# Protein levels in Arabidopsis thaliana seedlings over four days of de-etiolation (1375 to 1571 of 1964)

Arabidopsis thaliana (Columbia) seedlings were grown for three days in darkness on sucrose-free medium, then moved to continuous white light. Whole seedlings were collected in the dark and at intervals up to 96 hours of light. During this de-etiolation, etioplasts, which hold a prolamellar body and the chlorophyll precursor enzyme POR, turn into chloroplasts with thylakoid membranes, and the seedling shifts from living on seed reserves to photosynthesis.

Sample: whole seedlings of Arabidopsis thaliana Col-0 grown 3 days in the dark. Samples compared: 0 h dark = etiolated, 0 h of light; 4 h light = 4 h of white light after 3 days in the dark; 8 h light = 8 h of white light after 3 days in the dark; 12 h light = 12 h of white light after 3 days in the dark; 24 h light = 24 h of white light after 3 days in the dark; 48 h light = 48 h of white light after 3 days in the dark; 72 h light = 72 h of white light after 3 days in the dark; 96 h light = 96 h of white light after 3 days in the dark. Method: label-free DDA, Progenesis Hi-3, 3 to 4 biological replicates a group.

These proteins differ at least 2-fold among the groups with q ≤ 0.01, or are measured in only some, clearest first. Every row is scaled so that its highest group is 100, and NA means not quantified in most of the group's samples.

gene	accession	protein	0 h dark	4 h light	8 h light	12 h light	24 h light	48 h light	72 h light	96 h light
RPS21C	Q3E902	Small ribosomal subunit protein eS21y	100	84	82	84	89	51	40	46
PER31	Q9LHA7	Peroxidase 31	100	99	78	71	74	52	49	40
At3g17940	AT3G17940	Aldose 1-epimerase	100	72	94	82	60	57	35	26
ANN2	Q9XEE2	Annexin D2	100	93	100	90	88	63	56	46
EXL3	Q94CH6	GDSL esterase/lipase EXL3	100	45	50	40	27	60	68	92
At1g54860	AT1G54860	(thale cress) hypothetical protein	100	76	89	75	68	26	18	23
At5g19140	AT5G19140	(thale cress) hypothetical protein	61	52	49	52	50	80	98	100
At5g46230	AT5G46230	Uncharacterized protein At5g46230	93	93	100	90	39	36	28	29
PDF1A	Q9FV53	Peptide deformylase 1A, chloroplastic/mitochondrial	32	31	34	41	40	76	100	81
P4H2	F4JAU3	Prolyl 4-hydroxylase 2	100	88	75	81	65	38	63	57
P4H4	Q8LAN3	Probable prolyl 4-hydroxylase 4	100	98	89	81	62	46	38	38
At4g15750	AT4G15750	(thale cress) hypothetical protein	100	83	83	69	64	59	46	38
At1g60070	Q9ZUI6	AP-1 complex subunit gamma-2	92	88	100	91	62	46	48	50
CP29A	Q43349	29 kDa ribonucleoprotein, chloroplastic	49	56	64	69	100	100	100	91
RPS10C	Q9LTF2	Small ribosomal subunit protein eS10x	36	36	52	52	60	95	100	95
CSN6B	Q8W1P0	COP9 signalosome complex subunit 6b	76	100	44	97	42	60	21	22
AT3G23700.1	AT3G23700.1		45	38	26	49	73	67	100	96
PTEN2A	Q9LT75	Phosphatidylinositol 3,4,5-trisphosphate 3-phosphatase and protein-tyrosine-phosphatase PTEN2A	100	84	90	87	59	37	50	59
ALPHA-ADR	Q8LPL6	AP-2 complex subunit alpha-1	41	44	42	45	41	57	83	100
SEC3A	Q9SX85	Exocyst complex component SEC3A	89	100	82	96	76	73	40	35
SSU1	Q9ZW85	3-isopropylmalate dehydratase small subunit 1	57	49	55	55	71	87	90	100
At1g28570	Q9FXJ1	GDSL esterase/lipase At1g28570	36	41	67	61	83	100	15	26
At1g55890	Q9LG23	Small ribosomal subunit protein mS78 (rPPR3a)	100	77	88	75	59	56	37	47
MBF1A	Q9SJI8	Multiprotein-bridging factor 1a	95	100	93	95	58	39	88	78
AT5G57860.1	AT5G57860.1		89	69	85	100	73	52	53	36
ACH2	F4HU51	Acyl-CoA hydrolase 2	63	86	55	69	51	19	16	100
At5g19110	AT5G19110	Eukaryotic aspartyl protease family protein	77	100	72	95	74	59	27	29
FAP3	Q9C8L2	Fatty-acid-binding protein 3, chloroplastic	45	49	53	52	76	96	100	96
At3g14220	Q9LJP2	GDSL esterase/lipase At3g14220	78	70	100	83	83	57	35	25
UGD2	Q9LIA8	UDP-glucose 6-dehydrogenase 2	91	100	88	79	56	48	47	45
LACS8	Q9SJD4	Long chain acyl-CoA synthetase 8	25	27	30	35	38	35	100	64
At1g16210	AT1G16210	Coiled-coil domain-containing protein	100	78	70	77	56	40	49	40
At4g24175	AT4G24175	Uncharacterized protein	35	35	50	51	85	100	97	89
CYP71B2	O65788	Cytochrome P450 71B2	100	100	98	84	68	45	38	31
UGE4	Q9C7W7	UDP-glucose 4-epimerase 4	96	100	77	61	51	43	27	18
RABA5C/RABA5B	P28187	Ras-related protein RABA5c	100	87	100	76	62	48	39	37
XXT2/XXT1	O22775	Xyloglucan 6-xylosyltransferase 2	39	100	58	59	37	40	19	29
At5g16730/At3g02930	Q9LFE4	WEB family protein At5g16730, chloroplastic	100	88	86	84	67	40	59	66
TIK	Q0WSX8	TIR domain-containing protein	100	82	71	71	47	25	75	29
At5g14450	Q9LY84	GDSL esterase/lipase At5g14450	94	85	100	76	87	73	40	41
At3g15220	AT3G15220	non-specific serine/threonine protein kinase	49	43	45	46	50	61	84	100
SDC	Q9MA74	Serine decarboxylase	63	86	55	43	19	33	52	100
LIL3.2	Q6NKS4	Light-harvesting complex-like protein 3 isotype 2, chloroplastic	54	51	56	50	73	81	100	95
RHIP1	Q84K90	RGS1-HXK1-interacting protein 1	94	100	100	83	64	47	39	36
ATAB2	Q9SFB3	Protein TAB2 homolog, chloroplastic	32	38	33	61	67	100	94	94
PAP3	O82291	Probable plastid-lipid-associated protein 3, chloroplastic	52	49	41	55	72	77	98	100
At2g38580	AT2G38580	Mitochondrial ATP synthase D chain-related protein	90	66	95	100	55	27	36	37
At2g44230	AT2G44230	At2g44230/F4I1.4	30	30	36	34	49	50	80	100
MED30	Q9FMV4	Mediator of RNA polymerase II transcription subunit 30	71	63	72	100	60	61	16	36
VHA-a3	Q8W4S4	V-type proton ATPase subunit a3	52	52	48	54	56	82	88	100
AT1G34220.2	AT1G34220.2		100	95	100	95	79	61	61	43
At3g03340	AT3G03340	Uncharacterized protein At3g03340	100	99	84	93	75	47	41	34
At5g19370	Q93WI0	Rhodanese-like/PpiC domain-containing protein 12, chloroplastic	45	49	55	62	73	99	100	98
LUG	Q9FUY2	Transcriptional corepressor LEUNIG	79	90	100	75	50	38	33	30
PIRL9	Q8VYG9	Plant intracellular Ras-group-related LRR protein 9	93	100	89	80	75	52	51	47
LRX5	Q9SN46	Leucine-rich repeat extensin-like protein 5	49	47	48	51	54	75	87	100
GLCNAC1PUT2	O64765	UDP-N-acetylglucosamine diphosphorylase 2	100	84	74	75	60	55	47	40
CSE	Q9C942	Caffeoylshikimate esterase	99	100	95	95	72	62	52	41
RZ1C	Q8RWN5	Glycine-rich RNA-binding protein RZ1C	46	47	60	63	60	65	100	96
UBP8	Q9C585	Ubiquitin carboxyl-terminal hydrolase 8	80	77	100	72	55	44	20	28
At2g17340	Q949P3	Damage-control phosphatase At2g17340	40	39	42	42	53	100	92	100
RABA1D	Q9SN35	Ras-related protein RABA1d	99	99	100	98	79	59	59	31
At3g06040	AT3G06040	Ribosomal protein L12/ ATP-dependent Clp protease adaptor protein ClpS family protein	85	100	90	96	67	52	46	41
GEBPL	Q9SB42	GLABROUS1 enhancer-binding protein-like	87	92	100	78	71	74	46	42
XTH4	Q39099	Xyloglucan endotransglucosylase/hydrolase protein 4	100	89	75	65	64	57	49	40
SYP122	Q9SVC2	Syntaxin-122	100	96	86	99	73	45	49	48
PSRP5	Q9LER7	Large ribosomal subunit protein cL37	27	29	33	42	53	45	100	96
FKFBP	Q9MB58	6-phosphofructo-2-kinase/fructose-2,6-bisphosphatase	53	46	45	54	69	53	96	100
PILS5	Q9SHL8	Protein PIN-LIKES 5	100	76	68	60	37	28	22	30
GSTU20	Q8L7C9	Glutathione S-transferase U20	46	45	52	47	52	49	51	100
HEMC	Q43316	Porphobilinogen deaminase, chloroplastic	37	41	55	58	82	100	71	75
At1g64330	AT1G64330	At1g64330	86	100	84	92	78	45	43	38
FOLB3	Q6GKX5	Probable dihydroneopterin aldolase 3	100	86	87	73	59	49	38	53
JAL36	Q9LIF8	Jacalin-related lectin 36	95	85	100	94	47	39	34	37
AT5G66860.1	AT5G66860.1		74	75	80	76	79	100	48	36
PIP1-1	P61837	Aquaporin PIP1-1	84	95	62	85	53	31	100	96
TBL37	O22960	Protein trichome birefringence-like 37	100	85	73	64	46	44	63	27
PGIC	P34795	Glucose-6-phosphate isomerase, cytosolic	44	47	47	41	50	72	73	100
BGLU40	Q9FZE0	Beta-glucosidase 40	87	92	100	72	69	37	59	20
SLD1	Q9ZRP7	Delta(8)-fatty-acid desaturase 1	51	54	100	99	27	30	33	40
EMB1187	O81024	Probable ethanolamine kinase	53	100	95	75	75	76	46	36
SIK1	O24527	Serine/threonine-protein kinase 1	80	66	81	100	58	41	30	31
SUS3/SUS4/SUS1	Q9M111	Sucrose synthase 3	30	55	78	55	100	72	34	28
GRXS14	Q84Y95	Monothiol glutaredoxin-S14, chloroplastic	18	31	37	25	72	97	100	90
ACCT1	Q9FIK7	Acetyl-CoA acetyltransferase 1	75	97	87	100	75	50	28	17
RHM3	Q9LH76	Trifunctional UDP-glucose 4,6-dehydratase/UDP-4-keto-6-deoxy-D-glucose 3,5-epimerase/UDP-4-keto-L-rhamnose-reductase RHM3	100	71	73	66	34	56	20	21
BHLH129	Q9ZW81	Transcription factor bHLH129	100	81	80	86	55	36	37	24
At5g27430	Q53YF3	Signal peptidase complex subunit 3B	80	100	71	64	57	76	25	27
FKBP17-1	O81864	Peptidyl-prolyl cis-trans isomerase FKBP17-1, chloroplastic	39	28	35	27	46	74	93	100
At3g24170	P48641	Glutathione reductase, cytosolic	49	54	60	61	78	79	100	93
PUR2	P52420	Phosphoribosylamine--glycine ligase, chloroplastic	48	49	49	53	66	69	100	97
TUBB6	P29514	Tubulin beta-6 chain	100	80	66	60	41	45	49	58
At2g33590	AT2G33590	CRL1	80	92	100	80	69	41	30	37
At2g22230	AT2G22230	3-hydroxyacyl-[acyl-carrier-protein] dehydratase	43	56	64	59	77	100	92	90
At5g42290	AT5G42290	Uncharacterized protein	100	68	63	66	38	22	31	22
SYP52	Q94KK7	Syntaxin-52	100	85	66	86	35	26	18	40
FER	Q9SCZ4	Receptor-like protein kinase FERONIA	100	89	78	71	56	51	50	56
AER	Q39172	NADPH-dependent oxidoreductase 2-alkenal reductase	49	54	60	64	87	100	92	92
CHY1	Q9LKJ1	3-hydroxyisobutyryl-CoA hydrolase 1	95	100	89	95	76	55	42	42
ECA1	P92939	Calcium-transporting ATPase 1, endoplasmic reticulum-type	98	89	91	100	60	50	36	44
At3g16530	Q9LK72	Lectin-like protein At3g16530	34	31	50	34	42	67	100	96
RH8	Q8RXK6	DEAD-box ATP-dependent RNA helicase 8	100	95	71	98	93	57	40	37
PIP	P93732	Proline iminopeptidase	50	58	67	63	81	100	97	89
PYD3	Q8H183	Beta-ureidopropionase	91	90	100	91	74	74	62	47
At1g19370	AT1G19370	F18O14.9	86	100	78	47	40	21	28	22
ABCG32	O81016	ABC transporter G family member 32	31	30	32	40	40	64	61	100
TGD2	Q9LTR2	Protein TRIGALACTOSYLDIACYLGLYCEROL 2, chloroplastic	53	50	51	47	65	84	88	100
OST3B	Q9SYB5	Probable dolichyl-diphosphooligosaccharide--protein glycosyltransferase subunit 3B	45	100	65	63	46	19	26	23
At4g38690	AT4G38690	(thale cress) hypothetical protein	43	45	48	44	60	65	92	100
At3g51890	F4J5M9	Clathrin light chain 3	97	86	91	100	99	97	50	46
At4g33625	AT4G33625	At4g33625	72	74	69	67	63	38	84	100
IPK2b	Q9FLT2	Inositol polyphosphate multikinase beta	100	97	81	91	63	54	46	35
RBL15	Q8LB17	Rhomboid-like protein 15	96	96	100	80	63	49	49	50
At5g24060	AT5G24060	Pentatricopeptide repeat (PPR) superfamily protein	30	30	53	46	80	100	71	64
At1g77540	Q9CAQ2	Acetyltransferase At1g77540	80	94	100	73	64	51	28	57
At5g62550	AT5G62550	Microtubule-associated futsch-like protein	54	65	72	100	54	57	28	30
CM1	P42738	Chorismate mutase 1, chloroplastic	27	39	44	56	100	93	86	78
XTH5	Q9XIW1	Probable xyloglucan endotransglucosylase/hydrolase protein 5	100	81	62	59	49	51	31	46
UROS	O48721	Uroporphyrinogen-III synthase, chloroplastic	36	46	66	43	81	95	92	100
ENP1	Q8RWS4	Bystin	38	39	38	41	54	93	100	94
CSI1	F4IIM1	Protein CELLULOSE SYNTHASE INTERACTIVE 1	72	100	74	82	44	34	24	36
G6PD6	Q9FJI5	Glucose-6-phosphate 1-dehydrogenase 6, cytoplasmic	31	30	41	51	53	100	81	67
STR2	Q24JL3	Thiosulfate/3-mercaptopyruvate sulfurtransferase 2	50	45	42	46	65	72	92	100
PME18	Q1JPL7	Pectinesterase/pectinesterase inhibitor 18	100	99	80	80	74	51	49	44
PER47	Q9SZB9	Peroxidase 47	58	38	36	39	52	73	100	48
At3g53180	AT3G53180	Nodulin / glutamate-ammonia ligase-like protein	46	53	51	61	66	71	95	100
At2g25940	P49047	Vacuolar-processing enzyme alpha-isozyme	100	98	82	69	43	27	32	35
At1g28670	Q38894	GDSL esterase/lipase At1g28670	68	76	100	79	63	44	41	35
At4g08280	AT4G08280	Glutaredoxin-like protein	51	47	58	58	61	94	92	100
At4g03150	AT4G03150	Uncharacterized protein	38	32	48	52	71	79	100	100
LIP2	Q9SXP7	Octanoyltransferase LIP2, mitochondrial	74	61	61	58	29	48	91	100
AL7/AL6	Q8LA16	PHD finger protein ALFIN-LIKE 7	40	47	50	51	72	83	100	94
ACBP6	P57752	Acyl-CoA-binding domain-containing protein 6	100	89	91	90	79	46	63	61
At1g48950	AT1G48950	Uncharacterized protein	80	88	70	100	76	18	71	51
At3g07660	AT3G07660	Flocculation protein (DUF1296)	100	77	83	86	64	35	52	61
RPP1B	O23095	Large ribosomal subunit protein P1z	48	45	43	42	45	59	100	100
LRX2/LRX1	O48809	Leucine-rich repeat extensin-like protein 2	100	77	73	74	54	33	28	35
At1g77060	O49290	Carboxyvinyl-carboxyphosphonate phosphorylmutase, chloroplastic	43	46	60	63	85	96	100	88
BON2	Q5S1W2	Protein BONZAI 2	95	100	87	80	76	60	45	49
At4g14360	Q93YV7	Probable methyltransferase PMT3	92	74	100	90	85	56	46	42
CYP51G1	Q9SAA9	Sterol 14-demethylase	100	77	61	57	42	35	38	37
AT4G39040.1	AT4G39040.1		31	59	60	64	69	80	100	97
NEK5/NEK1	Q0WPH8	Serine/threonine-protein kinase Nek5	77	87	100	84	73	25	35	35
PAP85	Q9LUJ7	Vicilin-like seed storage protein At3g22640	55	50	100	74	23	28	25	37
At5g20550	AT5G20550	(thale cress) hypothetical protein	94	96	88	100	45	43	50	34
At4g12590	AT4G12590	ER membrane protein complex subunit 3	100	98	92	83	61	52	49	47
TENA_E	Q9ASY9	Bifunctional TENA-E protein	100	86	74	77	68	34	40	27
NTR2	Q39242	Thioredoxin reductase 2	100	92	77	81	74	70	33	31
AT1G19740.1	AT1G19740.1		22	22	34	35	50	77	100	92
SNAP33	Q9S7P9	SNAP25 homologous protein SNAP33	72	89	100	72	61	53	27	43
RPI4	Q9FI13	Probable ribose-5-phosphate isomerase 4, chloroplastic	81	25	30	41	51	74	100	100
CHUP1	Q9LI74	Protein CHUP1, chloroplastic	38	47	44	45	52	69	91	100
HISN8	Q9C5U8	Histidinol dehydrogenase, chloroplastic	50	54	53	53	72	65	90	100
PPI1	O23144	Proton pump-interactor 1	99	88	100	78	62	56	49	51
At3g47000	AT3G47000	Glycosyl hydrolase family protein	49	46	47	55	57	76	100	89
FLAP1	Q8RWI0	FLUCTUATING-LIGHT-ACCLIMATION protein 1, chloroplastic	42	61	41	41	54	78	95	100
DRT112	P42699	Plastocyanin major isoform, chloroplastic	49	44	56	55	97	100	97	91
At2g31725	AT2G31725	(thale cress) hypothetical protein	100	75	86	78	63	42	53	44
LPAT2	Q8LG50	1-acyl-sn-glycerol-3-phosphate acyltransferase 2	100	86	87	78	52	44	59	49
WPP1	Q9FMH6	WPP domain-containing protein 1	44	42	44	39	47	56	98	100
SIA1	Q8VZJ0	Sialyltransferase-like protein 1	79	95	60	91	100	70	66	21
GSTF3	Q9SLM6	Glutathione S-transferase F3	30	58	100	68	29	20	24	19
At3g04470	AT3G04470	Uncharacterized protein At3g04470	100	86	54	91	80	49	33	20
TATB	Q9XH75	Sec-independent protein translocase protein TATB, chloroplastic	43	43	47	46	72	88	99	100
AUG7	Q0WTP1	AUGMIN subunit 7	100	76	73	75	53	50	39	45
ARD3	Q8W108	Acireductone dioxygenase 3	98	86	88	100	89	78	42	38
At1g06550	Q9SHJ8	3-hydroxyisobutyryl-CoA hydrolase-like protein 5	30	42	46	50	49	66	100	64
RPS6B/RPS6A	P51430	Small ribosomal subunit protein eS6y	49	61	54	60	72	89	96	100
PYD1	Q9LVI9	Dihydropyrimidine dehydrogenase (NADP(+)), chloroplastic	92	93	100	84	83	68	51	46
DOT2	Q9LFE0	SART-1 family protein DOT2	93	80	100	94	78	19	59	67
PYL2	O80992	Abscisic acid receptor PYL2	92	79	100	92	64	42	30	34
P4H5/P4H3/P4H11	Q24JN5	Prolyl 4-hydroxylase 5	99	100	91	91	77	81	54	49
PLDGAMMA3/PLDGAMMA1	Q9T052	Phospholipase D gamma 3	100	57	58	52	41	22	43	22
PAP15	Q9SFU3	Purple acid phosphatase 15	100	89	92	98	79	60	35	32
RPL13B/RPL13C	P41127	Large ribosomal subunit protein eL13z	50	59	50	62	78	100	92	100
CSN2	Q8W207	COP9 signalosome complex subunit 2	83	98	79	100	57	38	27	24
At1g14220	AT1G14220	F7A19.32 protein	100	92	96	94	75	76	62	39
TKL-2	F4IW47	Transketolase-2, chloroplastic	100	66	78	85	56	53	47	41
ASD1	Q9SG80	Alpha-L-arabinofuranosidase 1	78	76	77	81	100	86	31	27
PRXIID	O22711	Peroxiredoxin-2D	81	97	100	92	88	63	30	20
SUN1	Q9FF75	SUN domain-containing protein 1	100	75	84	88	57	48	48	46
At1g71840	AT1G71840	Transducin family protein / WD-40 repeat family protein	33	37	35	37	35	42	58	100
RTNLB2	Q9SUT9	Reticulon-like protein B2	95	98	100	79	62	46	32	31
At4g36440	AT4G36440	G-protein coupled receptor	85	100	92	77	69	63	49	39
MAP65-2	Q8LEG3	65-kDa microtubule-associated protein 2	100	93	89	81	72	71	48	47
RAF24	O64768	RAF-like serine/threonine-protein kinase 24	100	93	86	100	64	35	62	63
BCA5	Q94CE3	Beta carbonic anhydrase 5, chloroplastic	56	50	50	58	62	77	100	80
At5g67490	AT5G67490	Succinate dehydrogenase assembly factor 4, mitochondrial	40	50	62	52	35	44	73	100
AHASS2	Q9FFF4	Acetolactate synthase small subunit 2, chloroplastic	46	50	50	51	68	78	100	79
ASE1	Q9SI61	Amidophosphoribosyltransferase 1, chloroplastic	91	90	96	100	67	63	39	45
SYCO	F4IPY2	Cysteine--tRNA ligase, chloroplastic/mitochondrial	31	51	47	48	80	100	79	61
At1g68300	AT1G68300	(thale cress) hypothetical protein	33	71	65	58	92	85	97	100
CYTB5-D	Q9ZWT2	Cytochrome B5 isoform D	100	90	100	82	63	56	49	54
EMB1144	P57720	Chorismate synthase, chloroplastic	46	49	48	49	49	80	78	100
GSTT1/GSTT2/GSTT3	Q9ZRT5	Glutathione S-transferase T1	99	100	89	99	68	51	45	45
HMGB7	Q8LDF9	High mobility group B protein 7	69	59	50	70	37	22	100	98
AHB1	O24520	Anaerobic nitrite reductase AHB1	73	63	61	67	80	100	72	30